## Leaf proteome of holm oak (Quercus ilex) seedlings from two Andalusian populations under drought, Phytophthora cinnamomi infection and both combined

Eight-month-old holm oak seedlings grown from acorns of a Seville and an Almeria population were kept as controls, subjected to drought, inoculated at the roots with Phytophthora cinnamomi, or given both stresses. P. cinnamomi is an invasive root-rot oomycete that, together with drought, drives the decline of Mediterranean oak forests. Leaves were taken from seedlings that still showed no symptoms, about a month into the treatments.

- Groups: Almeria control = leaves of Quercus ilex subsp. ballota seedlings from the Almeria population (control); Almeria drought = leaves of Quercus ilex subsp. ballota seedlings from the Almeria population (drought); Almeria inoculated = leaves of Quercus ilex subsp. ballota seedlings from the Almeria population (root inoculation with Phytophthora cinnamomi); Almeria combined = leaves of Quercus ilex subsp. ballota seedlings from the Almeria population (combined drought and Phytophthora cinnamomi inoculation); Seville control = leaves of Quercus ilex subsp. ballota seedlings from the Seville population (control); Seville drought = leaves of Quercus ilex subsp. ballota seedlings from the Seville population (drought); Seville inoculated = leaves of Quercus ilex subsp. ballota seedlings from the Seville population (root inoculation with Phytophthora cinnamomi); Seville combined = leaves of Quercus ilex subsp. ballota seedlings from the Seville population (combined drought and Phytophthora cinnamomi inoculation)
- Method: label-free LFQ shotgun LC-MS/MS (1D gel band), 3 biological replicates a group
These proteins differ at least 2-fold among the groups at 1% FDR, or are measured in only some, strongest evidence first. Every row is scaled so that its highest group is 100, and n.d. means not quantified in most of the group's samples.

gene_or_accession,protein_name,Almeria control,Almeria drought,Almeria inoculated,Almeria combined,Seville control,Seville drought,Seville inoculated,Seville combined
qilexprot_4538HSP70Heat,qilexprot_4538,6,35,10,32,4,100,2,21
qilexprot_43721HLIPOne-helix,qilexprot_43721,8,7,7,10,8,6,13,100
qilexprot_79169Sb03g011745Putative,qilexprot_79169,19,61,100,67,7,16,53,68
qilexprot_52609b9-cis-epoxycarotenoid,qilexprot_52609,96,n.d.,16,12,100,12,16,17
qilexprot_16524oatOrnithine,qilexprot_16524,20,76,89,100,14,32,45,83
qilexprot_32423NCEDNine-cis-epoxycaroten,qilexprot_32423,70,n.d.,13,n.d.,100,28,16,15
qilexprot_7134UPTG2Alpha-1,qilexprot_7134,24,84,100,87,16,21,68,65
qilexprot_39301yitDPhosphosulfolactate,qilexprot_39301,26,91,91,100,19,59,75,72
qilexprot_63727pdx1Pdx14.3.3.6,qilexprot_63727,18,76,39,100,19,100,23,54
qilexprot_25524htrAHtrA-like,qilexprot_25524,100,31,37,25,60,40,25,17
qilexprot_65451msrPeptide-methionine,qilexprot_65451,84,28,16,31,100,63,20,22
qilexprot_11763Cyan7822_5694NmrA,qilexprot_11763,100,26,27,28,70,77,28,21

In both populations, ornithine aminotransferase (proline metabolism), alpha-1,4-glucan-protein synthase and a phosphosulfolactate synthase-like protein are lowest in controls and higher under every stress. A group of plastid-related proteins, including HtrA-like protease, peptide-methionine sulfoxide reductase and 9-cis-epoxycarotenoid dioxygenase (the committed step of ABA synthesis), is instead highest in controls. The drop in the ABA enzyme under drought, seen in Seville seedlings (it was not detected in Almeria drought samples), is unexpected, since this enzyme is normally induced by drought. HSP70 is highest in drought-stressed Seville seedlings.